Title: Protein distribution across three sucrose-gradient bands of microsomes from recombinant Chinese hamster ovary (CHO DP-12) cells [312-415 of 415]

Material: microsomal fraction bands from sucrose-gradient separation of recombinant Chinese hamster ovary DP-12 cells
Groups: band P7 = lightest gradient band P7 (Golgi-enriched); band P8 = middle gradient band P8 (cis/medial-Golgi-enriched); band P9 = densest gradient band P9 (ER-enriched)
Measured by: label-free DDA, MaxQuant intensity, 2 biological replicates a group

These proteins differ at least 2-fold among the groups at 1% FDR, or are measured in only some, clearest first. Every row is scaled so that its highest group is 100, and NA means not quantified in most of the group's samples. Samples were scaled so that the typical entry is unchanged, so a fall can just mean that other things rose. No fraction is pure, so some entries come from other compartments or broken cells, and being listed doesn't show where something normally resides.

Liver carboxylesterase 4 (I79_018763) [G3I5L0]: band P7 = NA, band P8 = 10, band P9 = 100; Phostensin (I79_013157) [G3HQQ2]: band P7 = 10, band P8 = 100, band P9 = 54; C-1-tetrahydrofolate synthase, cytoplasmic (H671_5g14786) [G3H4Z5]: band P7 = 100, band P8 = 52, band P9 = 12; 14-3-3 protein theta (I79_022299) [G3IEY9]: band P7 = 9, band P8 = 80, band P9 = 100; Cell division control protein 2-like (I79_015000) [G3HVL1]: band P7 = 100, band P8 = 37, band P9 = 10; Calcium-binding protein p22 (I79_003830) [G3H110]: band P7 = 12, band P8 = 49, band P9 = 100; Plectin (I79_015376) [G3HWJ3]: band P7 = 100, band P8 = 34, band P9 = 12; Serine--tRNA ligase, cytoplasmic (SARS1) [P26636]: band P7 = 100, band P8 = 34, band P9 = 8; Disintegrin and metalloproteinase domain-containing protein 10 (I79_000174) [G3GRM2]: band P7 = 10, band P8 = 27, band P9 = 100; Protein KIAA1967-like (I79_001511) [G3GUY5]: band P7 = 100, band P8 = 29, band P9 = 8; Phenylalanyl-tRNA synthetase beta chain (I79_021090) [G3IBQ9]: band P7 = 100, band P8 = 61, band P9 = 13.
Tropomyosin alpha-1 chain-like protein (H671_1g1638) [G3H4I2]: band P7 = 8, band P8 = 42, band P9 = 100; TAR DNA-binding protein 43 (I79_018870) [G3I5W2]: band P7 = 21, band P8 = 10, band P9 = 100; 26S protease regulatory subunit 7 (I79_008802) [G3HE31]: band P7 = 100, band P8 = 14, band P9 = 12; U4/U6 small nuclear ribonucleoprotein Prp31 (I79_017847) [G3I346]: band P7 = 100, band P8 = 37, band P9 = 8; Kinesin-like protein KIF15 (I79_012548) [G3HP44]: band P7 = 100, band P8 = 46, band P9 = 8; Cell death regulator Aven (I79_010442) [G3HIH2]: band P7 = 100, band P8 = 11, band P9 = NA; GDP-fucose protein O-fucosyltransferase 1 (POFUT1) [P83337]: band P7 = NA, band P8 = 11, band P9 = 100; Annexin (I79_010006) [G3HHA9]: band P7 = 10, band P8 = 51, band P9 = 100; Enhanced at puberty protein 1 (I79_005804) [G3H653]: band P7 = 100, band P8 = 9, band P9 = NA; Eukaryotic translation initiation factor 4B (I79_023184) [G3IH96]: band P7 = 100, band P8 = 9, band P9 = NA; Nuclear cap-binding protein subunit 1 (I79_006282) [G3H7F1]: band P7 = 100, band P8 = 11, band P9 = NA.
Protein transport protein Sec24C (I79_002170) [G3GWP1]: band P7 = 100, band P8 = 68, band P9 = 11; Thioredoxin-like protein 1 (I79_005547) [G3H5G6]: band P7 = 100, band P8 = 10, band P9 = NA; Arylsulfatase A (I79_023171) [G3IH84]: band P7 = 9, band P8 = 10, band P9 = 100; Putative ATP-dependent RNA helicase DDX6 (H671_4g12986) [G3I5T3]: band P7 = 100, band P8 = 42, band P9 = 10; Diacylglycerol kinase epsilon (I79_003954) [G3H1C9]: band P7 = NA, band P8 = 9, band P9 = 100; Serine/threonine-protein kinase 10 (I79_007123) [G3H9P3]: band P7 = 100, band P8 = 81, band P9 = 12; RNA-binding protein NOB1 (I79_016688) [G3I016]: band P7 = 100, band P8 = 15, band P9 = 9; Putative G-protein coupled receptor 111 (I79_014208) [G3HTI3]: band P7 = 100, band P8 = 24, band P9 = 10; Vesicular integral-membrane protein VIP36 (H671_3g8834) [G3H177]: band P7 = 10, band P8 = 45, band P9 = 100; Microtubule-associated protein RP/EB family member 1 (H671_6g16114) [G3HE84]: band P7 = 100, band P8 = 17, band P9 = 11; Axin interactor, dorsalization-associated protein (I79_000062) [G3GRC0]: band P7 = 10, band P8 = 100, band P9 = 43.
E3 SUMO-protein ligase RanBP2 (I79_010649) [G3HJ15]: band P7 = 100, band P8 = 13, band P9 = 9; Dehydrogenase/reductase SDR family member 1 (I79_008534) [G3HDD0]: band P7 = 10, band P8 = 38, band P9 = 100; Ubiquitin carboxyl-terminal hydrolase 10 (I79_000267) [G3GRX2]: band P7 = 100, band P8 = 28, band P9 = 12; Period circadian protein-like 1 (I79_002719) [G3GY55]: band P7 = 100, band P8 = 42, band P9 = 9; ATP-dependent RNA helicase DDX3X (I79_000589) [G3GSH5]: band P7 = 100, band P8 = 45, band P9 = 12; Calmodulin (I79_024941) [G3IM13]: band P7 = 13, band P8 = 27, band P9 = 100; Proteasome activator complex subunit 1 (I79_008549) [G3HDE5]: band P7 = 100, band P8 = 9, band P9 = NA; Proliferation-associated protein 2G4 (I79_013505) [G3HRK0]: band P7 = 100, band P8 = 43, band P9 = 12; Putative ATP-dependent RNA helicase DDX5 (I79_008300) [G3HCT4]: band P7 = 100, band P8 = 56, band P9 = 14; Cleft lip and palate transmembrane protein 1-like protein (I79_024414) [G3IKL1]: band P7 = 10, band P8 = 28, band P9 = 100; V-type proton ATPase subunit G (I79_010250) [G3HHY9]: band P7 = 100, band P8 = 16, band P9 = 10.
Calnexin (I79_012575) [G3HP69]: band P7 = 13, band P8 = 70, band P9 = 100; Chloride intracellular channel protein (I79_016455) [G3HZF4]: band P7 = 14, band P8 = 99, band P9 = 100; Annexin (I79_022682) [G3IG05]: band P7 = 15, band P8 = 61, band P9 = 100; PERQ amino acid-rich with GYF domain-containing protein 2 (I79_020264) [G3I9L4]: band P7 = 100, band P8 = 12, band P9 = NA; 40S ribosomal protein S4 (I79_016857) [G3I0H2]: band P7 = 100, band P8 = 51, band P9 = 13; Alpha-1,3-mannosyltransferase ALG2 (I79_006304) [G3H7H3]: band P7 = NA, band P8 = 11, band P9 = 100; Transketolase (I79_001469) [G3GUU5]: band P7 = 100, band P8 = 20, band P9 = 14; Spectrin alpha chain, brain (I79_020389) [G3I9X8]: band P7 = 100, band P8 = 36, band P9 = 13; Nicalin (I79_013824) [G3HSJ1]: band P7 = NA, band P8 = 11, band P9 = 100; Heme oxygenase 1 (I79_020609) [G3IAI6]: band P7 = 13, band P8 = 28, band P9 = 100; Amyloid-like protein 2 (I79_001115) [G3GTX5]: band P7 = 13, band P8 = 52, band P9 = 100.
Ubiquitin carboxyl-terminal hydrolase 14 (I79_014744) [G3HUX4]: band P7 = 100, band P8 = 12, band P9 = NA; Pre-mRNA-processing-splicing factor 8 (I79_025983) [G3IPR4]: band P7 = 100, band P8 = 11, band P9 = NA; Talin-1 (I79_012132) [G3HN02]: band P7 = 14, band P8 = 33, band P9 = 100; Lamin-A/C (I79_009616) [G3HG95]: band P7 = 12, band P8 = 32, band P9 = 100; Enhancer of mRNA-decapping protein 4 (I79_011353) [G3HKX1]: band P7 = 100, band P8 = 28, band P9 = 12; T-complex protein 1 subunit theta (I79_000779) [G3GT06]: band P7 = 100, band P8 = 18, band P9 = 13; Eukaryotic translation initiation factor 4 gamma 1 (I79_017805) [G3I306]: band P7 = 100, band P8 = 29, band P9 = 13; Poly(RC)-binding protein 2 (I79_014816) [G3HV39]: band P7 = 100, band P8 = 65, band P9 = 15; Transcription factor BTF3 (I79_016847) [G3I0G1]: band P7 = 100, band P8 = 13, band P9 = 15; Ras-related protein Rab-6A (I79_020378) [G3I9W7]: band P7 = 15, band P8 = 19, band P9 = 100; 116 kDa U5 small nuclear ribonucleoprotein component (I79_011604) [G3HLL4]: band P7 = 100, band P8 = 80, band P9 = 16.
40S ribosomal protein S28 (H671_5g13698) [G3I5R2]: band P7 = 100, band P8 = 28, band P9 = 13; Polypeptide N-acetylgalactosaminyltransferase (I79_002304) [G3GX17]: band P7 = 13, band P8 = 100, band P9 = 38; Ezrin (I79_015278) [G3HWC3]: band P7 = 17, band P8 = 81, band P9 = 100; SPARC (I79_005459) [G3H584]: band P7 = 14, band P8 = 60, band P9 = 100; Laminin subunit alpha-5 (I79_009858) [G3HGW6]: band P7 = 17, band P8 = 19, band P9 = 100; High mobility group protein B1 (I79_002087) [G3GWG3]: band P7 = 100, band P8 = 14, band P9 = NA; Terminal uridylyltransferase 4 (I79_001907) [G3GW01]: band P7 = 100, band P8 = 13, band P9 = NA; 40S ribosomal protein S15 (I79_009233) [G3HF77]: band P7 = 100, band P8 = 15, band P9 = NA; Pumilio domain-containing protein C14orf21-like (I79_008533) [G3HDC9]: band P7 = 100, band P8 = 15, band P9 = NA; Sterol-4-alpha-carboxylate 3-dehydrogenase, decarboxylating (I79_023056) [G3IGX9]: band P7 = 15, band P8 = 91, band P9 = 100; Synaptic vesicle membrane protein VAT-1-like (I79_011747) [G3HM03]: band P7 = 100, band P8 = 46, band P9 = 14.
60S acidic ribosomal protein P2 (H671_3g9879) [G3I3H2]: band P7 = 100, band P8 = 55, band P9 = 17; Peptidyl-prolyl cis-trans isomerase (I79_016855) [G3I0H0]: band P7 = 100, band P8 = 15, band P9 = NA; Putative myosin light chain kinase 3 (H671_3g10061) [G3I8H3]: band P7 = 100, band P8 = 44, band P9 = 15; Voltage-dependent anion-selective channel protein 2 (I79_002192) [G3GWR2]: band P7 = 16, band P8 = 23, band P9 = 100; Sec1 family domain-containing protein 1 (I79_005199) [G3H4J6]: band P7 = 16, band P8 = 47, band P9 = 100; Vimentin (I79_010171) [G3HHR3]: band P7 = 100, band P8 = 45, band P9 = 16; Major facilitator superfamily domain-containing protein 1 (I79_018557) [G3I516]: band P7 = 100, band P8 = 16, band P9 = NA; Golgi SNAP receptor complex member 2 (I79_025823) [G3IPB7]: band P7 = 15, band P8 = 77, band P9 = 100; Band 4.1-like protein 2 (H671_2g6045) [G3I2D8]: band P7 = 19, band P8 = 92, band P9 = 100; Ragulator complex protein LAMTOR1-like protein (H671_3g8566) [G3II19]: band P7 = 100, band P8 = 23, band P9 = 17; La-related protein 4 (I79_015596) [G3HX77]: band P7 = 100, band P8 = 15, band P9 = NA.
Rho guanine nucleotide exchange factor 7 (I79_017365) [G3I1U6]: band P7 = 100, band P8 = 15, band P9 = NA; AP-2 complex subunit mu-1 (I79_017819) [G3I319]: band P7 = 15, band P8 = 28, band P9 = 100; Myosin-9 (I79_023145) [G3IH63]: band P7 = 16, band P8 = 70, band P9 = 100; UPF0568 protein C14orf166-like (I79_020563) [G3IAE3]: band P7 = 100, band P8 = 42, band P9 = 17; Glutathione S-transferase Mu 6 (I79_024324) [G3IKC3]: band P7 = 16, band P8 = 46, band P9 = 100; Epithelial cell transforming sequence 2 oncogene-like (I79_001970) [G3GW53]: band P7 = 17, band P8 = 17, band P9 = 100; Heterogeneous nuclear ribonucleoprotein A3 (I79_022116) [G3IEG9]: band P7 = NA, band P8 = 18, band P9 = 100; Proteasome endopeptidase complex (I79_019395) [G3I7A8]: band P7 = 100, band P8 = 19, band P9 = 21; Ribosomal protein (H671_1g3430) [G3HZV0]: band P7 = 100, band P8 = 67, band P9 = 21; Intercellular adhesion molecule 1 (ICAM1) [Q9ERF7]: band P7 = 23, band P8 = 94, band P9 = 100; Utrophin (I79_006097) [G3H6X6]: band P7 = 21, band P8 = 100, band P9 = 91.
Flotillin-1 (I79_013152) [G3HQP7]: band P7 = 100, band P8 = 54, band P9 = 21; Putative helicase MOV-10 (I79_021856) [G3IDS3]: band P7 = 100, band P8 = 71, band P9 = 22; Nucleolin (I79_022400) [G3IF80]: band P7 = 100, band P8 = 43, band P9 = 22; T-complex protein 1 subunit epsilon (I79_006338) [G3H7K5]: band P7 = 100, band P8 = 29, band P9 = 24; MAGUK p55 subfamily member 6 (I79_004425) [G3H2L0]: band P7 = 25, band P8 = 99, band P9 = 100.